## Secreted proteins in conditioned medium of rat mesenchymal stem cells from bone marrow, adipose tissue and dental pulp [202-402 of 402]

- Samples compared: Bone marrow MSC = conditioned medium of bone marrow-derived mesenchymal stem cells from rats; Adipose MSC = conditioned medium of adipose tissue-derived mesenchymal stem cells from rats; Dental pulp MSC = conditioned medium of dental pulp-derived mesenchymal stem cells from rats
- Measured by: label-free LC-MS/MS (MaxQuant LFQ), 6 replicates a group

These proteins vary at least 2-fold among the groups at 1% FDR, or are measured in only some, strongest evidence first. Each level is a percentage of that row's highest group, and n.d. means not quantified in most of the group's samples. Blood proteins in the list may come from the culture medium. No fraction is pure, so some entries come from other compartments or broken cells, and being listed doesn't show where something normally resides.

- NP_001100570.1 (collagen alpha-1(VIII) chain precursor) — Bone marrow MSC = 40, Adipose MSC = 100, Dental pulp MSC = 31
- Pam (Peptidylglycine alpha-amidating monooxygenase) — Bone marrow MSC = 100, Adipose MSC = 45, Dental pulp MSC = 30
- Npr3 (Atrial natriuretic peptide receptor 3) — Bone marrow MSC = 100, Adipose MSC = 30, Dental pulp MSC = n.d.
- NP_579832.1 (transmembrane glycoprotein NMB precursor) — Bone marrow MSC = n.d., Adipose MSC = 100, Dental pulp MSC = 33
- Ftl1/Ripor2 (Ferritin light chain 1) — Bone marrow MSC = 92, Adipose MSC = 100, Dental pulp MSC = 42
- Clic4 (Chloride intracellular channel protein 4) — Bone marrow MSC = 62, Adipose MSC = 100, Dental pulp MSC = 39
- Anxa1 (Annexin A1) — Bone marrow MSC = 100, Adipose MSC = 48, Dental pulp MSC = 45
- NP_001099706.1 (flavin reductase (NADPH)) — Bone marrow MSC = 66, Adipose MSC = 100, Dental pulp MSC = 40
- NP_001102322.1 (protein canopy homolog 4) — Bone marrow MSC = 41, Adipose MSC = 29, Dental pulp MSC = 100
- XP_006243823.1 (protein shisa-5 isoform X2) — Bone marrow MSC = 41, Adipose MSC = 100, Dental pulp MSC = 31
- Fkbp9 (Peptidyl-prolyl cis-trans isomerase FKBP9) — Bone marrow MSC = 79, Adipose MSC = 41, Dental pulp MSC = 100
- NP_001101198.1 (rap1 GTPase-GDP dissociation stimulator 1) — Bone marrow MSC = 100, Adipose MSC = 35, Dental pulp MSC = 76
- Aebp1 (Adipocyte enhancer-binding protein 1) — Bone marrow MSC = 100, Adipose MSC = 56, Dental pulp MSC = 44
- Dpysl2 (Dihydropyrimidinase-related protein 2) — Bone marrow MSC = 34, Adipose MSC = 100, Dental pulp MSC = 62
- Hprt1 (Hypoxanthine-guanine phosphoribosyltransferase) — Bone marrow MSC = 53, Adipose MSC = 100, Dental pulp MSC = 41
- Actb (Actin, cytoplasmic 1) — Bone marrow MSC = 44, Adipose MSC = 100, Dental pulp MSC = 49
- Cfl1 (Cofilin-1) — Bone marrow MSC = 34, Adipose MSC = 85, Dental pulp MSC = 100
- Srpx2 (Sushi repeat-containing protein SRPX2) — Bone marrow MSC = 100, Adipose MSC = 37, Dental pulp MSC = 29
- Prmt1 (Protein arginine N-methyltransferase 1) — Bone marrow MSC = 40, Adipose MSC = 81, Dental pulp MSC = 100
- H1-4 (Histone H1.4) — Bone marrow MSC = 24, Adipose MSC = 28, Dental pulp MSC = 100
- Rnase4 (Ribonuclease 4) — Bone marrow MSC = 60, Adipose MSC = 100, Dental pulp MSC = 42
- Stc2 (Stanniocalcin-2) — Bone marrow MSC = 21, Adipose MSC = n.d., Dental pulp MSC = 100
- NP_001102290.2 (alpha-galactosidase A) — Bone marrow MSC = 27, Adipose MSC = 100, Dental pulp MSC = n.d.
- XP_008758436.1 (neuroblast differentiation-associated protein AHNAK isoform X1) — Bone marrow MSC = 34, Adipose MSC = 67, Dental pulp MSC = 100
- Tagln2 (Transgelin-2) — Bone marrow MSC = 45, Adipose MSC = 100, Dental pulp MSC = 95
- NP_001014142.1 (peptidyl-prolyl cis-trans isomerase FKBP10 precursor) — Bone marrow MSC = 100, Adipose MSC = 45, Dental pulp MSC = 98
- Eno1 (Alpha-enolase) — Bone marrow MSC = 40, Adipose MSC = 67, Dental pulp MSC = 100
- NP_775159.1 (aldose reductase-related protein 2) — Bone marrow MSC = 38, Adipose MSC = 64, Dental pulp MSC = 100
- Pcsk5 (Proprotein convertase subtilisin/kexin type 5) — Bone marrow MSC = 32, Adipose MSC = 67, Dental pulp MSC = 100
- Erap1 (Endoplasmic reticulum aminopeptidase 1) — Bone marrow MSC = 53, Adipose MSC = 42, Dental pulp MSC = 100
- XP_006247967.1 (lysosomal alpha-glucosidase isoform X1) — Bone marrow MSC = 43, Adipose MSC = 100, Dental pulp MSC = 49
- XP_008773370.1 (NHL repeat-containing protein 3) — Bone marrow MSC = 43, Adipose MSC = 100, Dental pulp MSC = 29
- NP_001002016.2 (prelamin-A/C) — Bone marrow MSC = 95, Adipose MSC = 48, Dental pulp MSC = 100
- Fscn1 (Fascin) — Bone marrow MSC = 47, Adipose MSC = 100, Dental pulp MSC = 50
- Pgk1 (Phosphoglycerate kinase 1) — Bone marrow MSC = 45, Adipose MSC = 79, Dental pulp MSC = 100
- S100a6 (Protein S100-A6) — Bone marrow MSC = 51, Adipose MSC = 100, Dental pulp MSC = 28
- Spon2 (Spondin-2) — Bone marrow MSC = 73, Adipose MSC = 37, Dental pulp MSC = 100
- XP_008762885.1 (protein transport protein Sec23A isoform X1) — Bone marrow MSC = 67, Adipose MSC = 41, Dental pulp MSC = 100
- NP_001100180.1 — Bone marrow MSC = 61, Adipose MSC = 43, Dental pulp MSC = 100
- NP_001006993.1 (angiogenin precursor) — Bone marrow MSC = 56, Adipose MSC = 100, Dental pulp MSC = 30
- XP_008772199.1 (LOW QUALITY PROTEIN: uncharacterized protein LOC100910366) — Bone marrow MSC = 100, Adipose MSC = 48, Dental pulp MSC = 39
- B2m (Beta-2-microglobulin) — Bone marrow MSC = 100, Adipose MSC = 97, Dental pulp MSC = 34
- NP_001071053.1 (protein canopy homolog 2 precursor) — Bone marrow MSC = 86, Adipose MSC = 37, Dental pulp MSC = 100
- NP_001121019.1 (fibulin-1 precursor) — Bone marrow MSC = n.d., Adipose MSC = 36, Dental pulp MSC = 100
- Psap (Prosaposin) — Bone marrow MSC = 57, Adipose MSC = 100, Dental pulp MSC = 44
- NP_001258166.1 (small nuclear ribonucleoprotein E) — Bone marrow MSC = 52, Adipose MSC = 35, Dental pulp MSC = 100
- Rnh1 (Ribonuclease inhibitor) — Bone marrow MSC = 90, Adipose MSC = 100, Dental pulp MSC = 48
- Msn (Moesin) — Bone marrow MSC = 100, Adipose MSC = 75, Dental pulp MSC = 48
- NP_001102869.1 (small nuclear ribonucleoprotein Sm D2) — Bone marrow MSC = 32, Adipose MSC = n.d., Dental pulp MSC = 100
- Dbi (Acyl-CoA-binding protein) — Bone marrow MSC = 40, Adipose MSC = 100, Dental pulp MSC = 30
- NP_037219.1 (CD81 antigen) — Bone marrow MSC = 31, Adipose MSC = 100, Dental pulp MSC = 48
- P3h1 (Prolyl 3-hydroxylase 1) — Bone marrow MSC = 59, Adipose MSC = 34, Dental pulp MSC = 100
- Q00715 (Histone H2B type 1) — Bone marrow MSC = 100, Adipose MSC = 44, Dental pulp MSC = 40
- Fuca2 (Plasma alpha-L-fucosidase) — Bone marrow MSC = 57, Adipose MSC = 100, Dental pulp MSC = 30
- NP_001100629.1 (matrix metalloproteinase-19 precursor) — Bone marrow MSC = 42, Adipose MSC = 72, Dental pulp MSC = 100
- Dctn2 (Dynactin subunit 2) — Bone marrow MSC = 41, Adipose MSC = 46, Dental pulp MSC = 100
- Fndc1 (Fibronectin type III domain-containing protein 1) — Bone marrow MSC = 100, Adipose MSC = 39, Dental pulp MSC = 18
- Des (Desmin) — Bone marrow MSC = n.d., Adipose MSC = 100, Dental pulp MSC = 41
- Map4 (Microtubule-associated protein 4) — Bone marrow MSC = 85, Adipose MSC = 46, Dental pulp MSC = 100
- Pea15 (Astrocytic phosphoprotein PEA-15) — Bone marrow MSC = 49, Adipose MSC = 100, Dental pulp MSC = 40
- NP_001030105.2 (arylsulfatase A precursor) — Bone marrow MSC = 72, Adipose MSC = 100, Dental pulp MSC = 39
- Lhpp (Phospholysine phosphohistidine inorganic pyrophosphate phosphatase) — Bone marrow MSC = 100, Adipose MSC = 33, Dental pulp MSC = 42
- Macroh2a1 (Core histone macro-H2A.1) — Bone marrow MSC = 100, Adipose MSC = 76, Dental pulp MSC = 39
- H2aj (Histone H2A.J) — Bone marrow MSC = 100, Adipose MSC = 51, Dental pulp MSC = 46
- NP_001119563.1 (small nuclear ribonucleoprotein F) — Bone marrow MSC = n.d., Adipose MSC = 34, Dental pulp MSC = 100
- Rbm3 (RNA-binding protein 3) — Bone marrow MSC = 38, Adipose MSC = 57, Dental pulp MSC = 100
- Ero1a (ERO1-like protein alpha) — Bone marrow MSC = 41, Adipose MSC = 54, Dental pulp MSC = 100
- Ctsl (Procathepsin L) — Bone marrow MSC = 70, Adipose MSC = 100, Dental pulp MSC = 48
- NP_775141.2 (epididymal secretory protein E1 precursor) — Bone marrow MSC = 64, Adipose MSC = 100, Dental pulp MSC = 50
- NP_114007.1 (protocadherin Fat 1 precursor) — Bone marrow MSC = 87, Adipose MSC = 100, Dental pulp MSC = 46
- NP_001101336.1 (lysyl oxidase homolog 3 precursor) — Bone marrow MSC = 100, Adipose MSC = 46, Dental pulp MSC = n.d.
- NP_001258019.1 (myristoylated alanine-rich C-kinase substrate) — Bone marrow MSC = 45, Adipose MSC = 40, Dental pulp MSC = 100
- P4ha1 (Prolyl 4-hydroxylase subunit alpha-1) — Bone marrow MSC = 66, Adipose MSC = 48, Dental pulp MSC = 100
- XP_008760920.1 (semaphorin-3E isoform X1) — Bone marrow MSC = 100, Adipose MSC = 44, Dental pulp MSC = 50
- Cmpk1 (UMP-CMP kinase) — Bone marrow MSC = 100, Adipose MSC = 47, Dental pulp MSC = 86
- Tcp1 (T-complex protein 1 subunit alpha) — Bone marrow MSC = 45, Adipose MSC = 100, Dental pulp MSC = 92
- Pdlim5 (PDZ and LIM domain protein 5) — Bone marrow MSC = 81, Adipose MSC = 100, Dental pulp MSC = 46
- NP_955404.1 (eukaryotic initiation factor 4A-I) — Bone marrow MSC = 42, Adipose MSC = 100, Dental pulp MSC = 89
- Asns (Asparagine synthetase [glutamine-hydrolyzing]) — Bone marrow MSC = 93, Adipose MSC = 48, Dental pulp MSC = 100
- Sparc (SPARC) — Bone marrow MSC = 100, Adipose MSC = 89, Dental pulp MSC = 48
- Uso1 (General vesicular transport factor p115) — Bone marrow MSC = 100, Adipose MSC = 45, Dental pulp MSC = 82
- Sars1 (Serine--tRNA ligase, cytoplasmic) — Bone marrow MSC = 40, Adipose MSC = 100, Dental pulp MSC = 62
- Tuba1a/Tuba3a (Tubulin alpha-1A chain) — Bone marrow MSC = 49, Adipose MSC = 100, Dental pulp MSC = 71
- Acat2 (Acetyl-CoA acetyltransferase, cytosolic) — Bone marrow MSC = 44, Adipose MSC = 81, Dental pulp MSC = 100
- Eml1 (Echinoderm microtubule-associated protein-like 1) — Bone marrow MSC = 54, Adipose MSC = 100, Dental pulp MSC = 38
- Arcn1 (Coatomer subunit delta) — Bone marrow MSC = 65, Adipose MSC = 46, Dental pulp MSC = 100
- NP_058960.2 (proteasome activator complex subunit 1) — Bone marrow MSC = 37, Adipose MSC = 60, Dental pulp MSC = 100
- Rcn2 (Reticulocalbin-2) — Bone marrow MSC = 81, Adipose MSC = 45, Dental pulp MSC = 100
- Dnase2 (Deoxyribonuclease-2-alpha) — Bone marrow MSC = 45, Adipose MSC = 100, Dental pulp MSC = 31
- XP_006252938.1 (coatomer subunit epsilon isoform X1) — Bone marrow MSC = 91, Adipose MSC = 48, Dental pulp MSC = 100
- NP_001028856.1 (T-complex protein 1 subunit zeta) — Bone marrow MSC = 43, Adipose MSC = 100, Dental pulp MSC = 87
- XP_008772505.1 (laminin subunit alpha-2 isoform X1) — Bone marrow MSC = n.d., Adipose MSC = 100, Dental pulp MSC = 32
- Rac1 (Ras-related C3 botulinum toxin substrate 1) — Bone marrow MSC = 36, Adipose MSC = 56, Dental pulp MSC = 100
- Map1b (Microtubule-associated protein 1B) — Bone marrow MSC = 44, Adipose MSC = 100, Dental pulp MSC = 51
- NP_758838.2 (ganglioside GM2 activator precursor) — Bone marrow MSC = 45, Adipose MSC = 100, Dental pulp MSC = 68
- S100a11 (Protein S100-A11) — Bone marrow MSC = 100, Adipose MSC = 74, Dental pulp MSC = 45
- XP_006240166.1 (cofilin-2 isoform X1) — Bone marrow MSC = 46, Adipose MSC = 100, Dental pulp MSC = 35
- XP_006235593.1 (matrilin-4 isoform X1) — Bone marrow MSC = n.d., Adipose MSC = 41, Dental pulp MSC = 100
- XP_006244721.2 (glutathione S-transferase alpha-3 isoform X2) — Bone marrow MSC = 27, Adipose MSC = 100, Dental pulp MSC = n.d.
- Galnt10 (Polypeptide N-acetylgalactosaminyltransferase 10) — Bone marrow MSC = 100, Adipose MSC = 45, Dental pulp MSC = 92
- XP_006240370.1 (acylphosphatase-1 isoform X1) — Bone marrow MSC = 48, Adipose MSC = 100, Dental pulp MSC = 39
- NP_001094304.1 (inorganic pyrophosphatase) — Bone marrow MSC = 56, Adipose MSC = 100, Dental pulp MSC = 43
- Atrn (Attractin) — Bone marrow MSC = 100, Adipose MSC = 58, Dental pulp MSC = 47
- Eml2 (Echinoderm microtubule-associated protein-like 2) — Bone marrow MSC = 77, Adipose MSC = 100, Dental pulp MSC = 49
- XP_008774321.1 (diablo homolog, mitochondrial-like isoform X2) — Bone marrow MSC = 92, Adipose MSC = 100, Dental pulp MSC = 43
- Clic1 (Chloride intracellular channel protein 1) — Bone marrow MSC = 49, Adipose MSC = 100, Dental pulp MSC = 70
- XP_006247297.1 (chromobox protein homolog 1 isoform X2) — Bone marrow MSC = 36, Adipose MSC = 33, Dental pulp MSC = 100
- Prdx4 (Peroxiredoxin-4) — Bone marrow MSC = 70, Adipose MSC = 50, Dental pulp MSC = 100
- NP_001011936.1 (BAG family molecular chaperone regulator 3) — Bone marrow MSC = n.d., Adipose MSC = 42, Dental pulp MSC = 100
- Rps2 (Small ribosomal subunit protein uS5) — Bone marrow MSC = 41, Adipose MSC = 67, Dental pulp MSC = 100
- Tgfb1 (Transforming growth factor beta-1 proprotein) — Bone marrow MSC = 100, Adipose MSC = 48, Dental pulp MSC = 49
- Rpl12 (Large ribosomal subunit protein uL11) — Bone marrow MSC = 72, Adipose MSC = 44, Dental pulp MSC = 100
- NP_001128017.1 (soluble scavenger receptor cysteine-rich domain-containing protein SSC5D precursor) — Bone marrow MSC = 64, Adipose MSC = 100, Dental pulp MSC = 44
- XP_577868.2 (nucleoplasmin-3) — Bone marrow MSC = 55, Adipose MSC = 42, Dental pulp MSC = 100
- Hnrnpu (Heterogeneous nuclear ribonucleoprotein U) — Bone marrow MSC = 42, Adipose MSC = 43, Dental pulp MSC = 100
- XP_233542.4 (collagen alpha-2(VIII) chain) — Bone marrow MSC = 100, Adipose MSC = 41, Dental pulp MSC = 39
- Fabp5 (Fatty acid-binding protein 5) — Bone marrow MSC = 69, Adipose MSC = 48, Dental pulp MSC = 100
- Igf1 (Insulin-like growth factor 1) — Bone marrow MSC = n.d., Adipose MSC = 100, Dental pulp MSC = 42
- NP_001100048.1 (semaphorin-3C precursor) — Bone marrow MSC = 47, Adipose MSC = 100, Dental pulp MSC = 59
- XP_006240352.1 (enhancer of rudimentary homolog isoform X1) — Bone marrow MSC = 48, Adipose MSC = 67, Dental pulp MSC = 100
- Uba1 (Ubiquitin-like modifier-activating enzyme 1) — Bone marrow MSC = 46, Adipose MSC = 100, Dental pulp MSC = 91
- XP_006233935.1 (collagen alpha-1(V) chain isoform X1) — Bone marrow MSC = 100, Adipose MSC = 43, Dental pulp MSC = 74
- Prep (Prolyl endopeptidase) — Bone marrow MSC = 56, Adipose MSC = 100, Dental pulp MSC = 43
- Acot7 (Cytosolic acyl coenzyme A thioester hydrolase) — Bone marrow MSC = 41, Adipose MSC = 100, Dental pulp MSC = 46
- XP_008760283.1 (inactive serine protease PAMR1 isoform X1) — Bone marrow MSC = 100, Adipose MSC = n.d., Dental pulp MSC = 41
- NP_071965.1 (amyloid-like protein 2 isoform 2 precursor) — Bone marrow MSC = 61, Adipose MSC = 100, Dental pulp MSC = 45
- Clns1a (Methylosome subunit pICln) — Bone marrow MSC = 81, Adipose MSC = 47, Dental pulp MSC = 100
- Sod2 (Superoxide dismutase [Mn], mitochondrial) — Bone marrow MSC = 100, Adipose MSC = 75, Dental pulp MSC = 46
- XP_006250285.1 (UDP-N-acetylhexosamine pyrophosphorylase isoform X2) — Bone marrow MSC = 47, Adipose MSC = 100, Dental pulp MSC = n.d.
- Pdap1 (28 kDa heat- and acid-stable phosphoprotein) — Bone marrow MSC = n.d., Adipose MSC = 45, Dental pulp MSC = 100
- NP_001108496.1 (vesicular integral-membrane protein VIP36 precursor) — Bone marrow MSC = 94, Adipose MSC = 100, Dental pulp MSC = 46
- XP_008764773.1 (semaphorin-3B isoform X1) — Bone marrow MSC = 37, Adipose MSC = 61, Dental pulp MSC = 100
- Mesd (LRP chaperone MESD) — Bone marrow MSC = 48, Adipose MSC = 55, Dental pulp MSC = 100
- XP_006254567.1 (myc box-dependent-interacting protein 1 isoform X13) — Bone marrow MSC = n.d., Adipose MSC = 43, Dental pulp MSC = 100
- H4c2 (Histone H4) — Bone marrow MSC = 100, Adipose MSC = 52, Dental pulp MSC = 37
- Renbp (N-acylglucosamine 2-epimerase) — Bone marrow MSC = 69, Adipose MSC = 46, Dental pulp MSC = 100
- XP_006252482.1 (BTB/POZ domain-containing protein KCTD12) — Bone marrow MSC = 55, Adipose MSC = n.d., Dental pulp MSC = 100
- NP_001101945.2 (vasodilator-stimulated phosphoprotein) — Bone marrow MSC = 47, Adipose MSC = 73, Dental pulp MSC = 100
- Epdr1 (Mammalian ependymin-related protein 1) — Bone marrow MSC = 100, Adipose MSC = 72, Dental pulp MSC = 46
- Glud1 (Glutamate dehydrogenase 1, mitochondrial) — Bone marrow MSC = 100, Adipose MSC = 48, Dental pulp MSC = 48
- Arf1/Arf5/Arf3 (ADP-ribosylation factor 1) — Bone marrow MSC = n.d., Adipose MSC = 38, Dental pulp MSC = 100
- Septin9 (Septin-9) — Bone marrow MSC = n.d., Adipose MSC = 100, Dental pulp MSC = 20
- XP_008768399.1 (protein NOXP20 isoform X2) — Bone marrow MSC = 100, Adipose MSC = 49, Dental pulp MSC = 82
- Ptma (Prothymosin alpha) — Bone marrow MSC = 44, Adipose MSC = 66, Dental pulp MSC = 100
- Magoh (Protein mago nashi homolog) — Bone marrow MSC = 56, Adipose MSC = 47, Dental pulp MSC = 100
- Lamp1 (Lysosome-associated membrane glycoprotein 1) — Bone marrow MSC = 71, Adipose MSC = 100, Dental pulp MSC = 49
- Lmnb1 (Lamin-B1) — Bone marrow MSC = 61, Adipose MSC = 49, Dental pulp MSC = 100
- Xpnpep1 (Xaa-Pro aminopeptidase 1) — Bone marrow MSC = 48, Adipose MSC = 100, Dental pulp MSC = 96
- NP_001099544.1 (cytokine receptor-like factor 1 precursor) — Bone marrow MSC = 43, Adipose MSC = 100, Dental pulp MSC = n.d.
- Hdgf (Hepatoma-derived growth factor) — Bone marrow MSC = 79, Adipose MSC = 49, Dental pulp MSC = 100
- Niban1 (Protein Niban 1) — Bone marrow MSC = 63, Adipose MSC = 48, Dental pulp MSC = 100
- Tuba1b/Tuba4a (Tubulin alpha-1B chain) — Bone marrow MSC = n.d., Adipose MSC = 100, Dental pulp MSC = 47
- Rbmxrtl/Rbmx (RNA-binding motif protein, X chromosome retrogene-like) — Bone marrow MSC = 44, Adipose MSC = 43, Dental pulp MSC = 100
- Rbm8a (RNA-binding protein 8A) — Bone marrow MSC = 59, Adipose MSC = 47, Dental pulp MSC = 100
- Rpl5 (Large ribosomal subunit protein uL18) — Bone marrow MSC = 57, Adipose MSC = 48, Dental pulp MSC = 100
- G6pdx (Glucose-6-phosphate 1-dehydrogenase) — Bone marrow MSC = 51, Adipose MSC = 100, Dental pulp MSC = 41
- Rbbp7 (Histone-binding protein RBBP7) — Bone marrow MSC = 44, Adipose MSC = 63, Dental pulp MSC = 100
- Nefm (Neurofilament medium polypeptide) — Bone marrow MSC = n.d., Adipose MSC = 42, Dental pulp MSC = 100
- XP_008764201.1 (collagen alpha-3(V) chain isoform X1) — Bone marrow MSC = 100, Adipose MSC = 45, Dental pulp MSC = 52
- Pdlim4 (PDZ and LIM domain protein 4) — Bone marrow MSC = n.d., Adipose MSC = 100, Dental pulp MSC = 49
- Tubb4b (Tubulin beta-4B chain) — Bone marrow MSC = 48, Adipose MSC = 100, Dental pulp MSC = n.d.
- XP_006242223.1 (fibulin-1 isoform X1) — Bone marrow MSC = n.d., Adipose MSC = 45, Dental pulp MSC = 100
- XP_006255682.1 (splicing factor 3B subunit 3 isoform X1) — Bone marrow MSC = 55, Adipose MSC = 45, Dental pulp MSC = 100
- Adam15 (Disintegrin and metalloproteinase domain-containing protein 15) — Bone marrow MSC = n.d., Adipose MSC = 100, Dental pulp MSC = 46
- XP_003753193.1 (band 4.1-like protein 2 isoform X6) — Bone marrow MSC = 100, Adipose MSC = 47, Dental pulp MSC = 72
- NP_001163796.1 (alpha-actinin-2) — Bone marrow MSC = 48, Adipose MSC = 55, Dental pulp MSC = 100
- XP_006236547.1 (chromobox protein homolog 3 isoform X1) — Bone marrow MSC = 48, Adipose MSC = 52, Dental pulp MSC = 100
- Rps11 (Small ribosomal subunit protein uS17) — Bone marrow MSC = 50, Adipose MSC = 83, Dental pulp MSC = 100
- NP_446254.1 (transforming growth factor-beta-induced protein ig-h3 precursor) — Bone marrow MSC = n.d., Adipose MSC = 46, Dental pulp MSC = 100
- Pak1 (Serine/threonine-protein kinase PAK 1) — Bone marrow MSC = 72, Adipose MSC = 100, Dental pulp MSC = 48
- NP_001102288.1 (protein PBDC1) — Bone marrow MSC = 63, Adipose MSC = 49, Dental pulp MSC = 100
- XP_006238809.1 (putative hydroxypyruvate isomerase isoform X3) — Bone marrow MSC = 100, Adipose MSC = 50, Dental pulp MSC = 68
- Lox (Protein-lysine 6-oxidase) — Bone marrow MSC = 46, Adipose MSC = 100, Dental pulp MSC = n.d.
- Mgp (Matrix Gla protein) — Bone marrow MSC = 51, Adipose MSC = 100, Dental pulp MSC = n.d.
- XP_006233334.1 (protein transport protein Sec24D isoform X2) — Bone marrow MSC = 56, Adipose MSC = 49, Dental pulp MSC = 100
- NP_037098.1 (10 kDa heat shock protein, mitochondrial) — Bone marrow MSC = 100, Adipose MSC = 49, Dental pulp MSC = 52
- Cd44 (CD44 antigen) — Bone marrow MSC = 49, Adipose MSC = 96, Dental pulp MSC = 100
- Cyp2g1 (Cytochrome P450 2G1) — Bone marrow MSC = 68, Adipose MSC = 100, Dental pulp MSC = 48
- XP_008765078.1 (platelet-activating factor acetylhydrolase isoform X2) — Bone marrow MSC = 67, Adipose MSC = 100, Dental pulp MSC = 50
- Fstl3 (Follistatin-related protein 3) — Bone marrow MSC = 61, Adipose MSC = 100, Dental pulp MSC = n.d.
- Acan (Aggrecan core protein) — Bone marrow MSC = 84, Adipose MSC = n.d., Dental pulp MSC = 100
- Cltb (Clathrin light chain B) — Bone marrow MSC = n.d., Adipose MSC = 100, Dental pulp MSC = 82
- Enpp1 (Ectonucleotide pyrophosphatase/phosphodiesterase family member 1) — Bone marrow MSC = 87, Adipose MSC = 100, Dental pulp MSC = n.d.
- NP_058841.1 (mast cell protease 1 precursor) — Bone marrow MSC = n.d., Adipose MSC = 88, Dental pulp MSC = 100
- NP_001128443.1 (epididymis-specific alpha-mannosidase precursor) — Bone marrow MSC = 94, Adipose MSC = 100, Dental pulp MSC = n.d.
- NP_001178686.1 (FRAS1-related extracellular matrix protein 1 precursor) — Bone marrow MSC = n.d., Adipose MSC = n.d., Dental pulp MSC = 100
- Serpinb1a (Leukocyte elastase inhibitor A) — Bone marrow MSC = n.d., Adipose MSC = 100, Dental pulp MSC = n.d.
- Vcam1 (Vascular cell adhesion protein 1) — Bone marrow MSC = n.d., Adipose MSC = 100, Dental pulp MSC = n.d.
- NP_569093.2 (complement factor H precursor) — Bone marrow MSC = 100, Adipose MSC = n.d., Dental pulp MSC = n.d.
- Cryab (Alpha-crystallin B chain) — Bone marrow MSC = n.d., Adipose MSC = 100, Dental pulp MSC = n.d.
- Rbp1 (Retinol-binding protein 1) — Bone marrow MSC = n.d., Adipose MSC = 100, Dental pulp MSC = n.d.
- XP_003750096.1 (14-3-3 protein sigma) — Bone marrow MSC = n.d., Adipose MSC = 100, Dental pulp MSC = n.d.
- Psmb8 (Proteasome subunit beta type-8) — Bone marrow MSC = n.d., Adipose MSC = n.d., Dental pulp MSC = 100
- Tgm2 (Protein-glutamine gamma-glutamyltransferase 2) — Bone marrow MSC = n.d., Adipose MSC = 100, Dental pulp MSC = n.d.
- NP_445824.1 (secretory leukocyte peptidase inhibitor precursor) — Bone marrow MSC = n.d., Adipose MSC = n.d., Dental pulp MSC = 100
- Mdk (Midkine) — Bone marrow MSC = n.d., Adipose MSC = n.d., Dental pulp MSC = 100
- Msln (Mesothelin) — Bone marrow MSC = n.d., Adipose MSC = 100, Dental pulp MSC = n.d.
- XP_236674.5 (sushi domain-containing protein 5 isoform X1) — Bone marrow MSC = 100, Adipose MSC = n.d., Dental pulp MSC = n.d.
- Hapln1 (Hyaluronan and proteoglycan link protein 1) — Bone marrow MSC = n.d., Adipose MSC = n.d., Dental pulp MSC = 100
- XP_008767864.1 (tenascin-N isoform X1) — Bone marrow MSC = n.d., Adipose MSC = n.d., Dental pulp MSC = 100
- Ccl2 (C-C motif chemokine 2) — Bone marrow MSC = n.d., Adipose MSC = 100, Dental pulp MSC = n.d.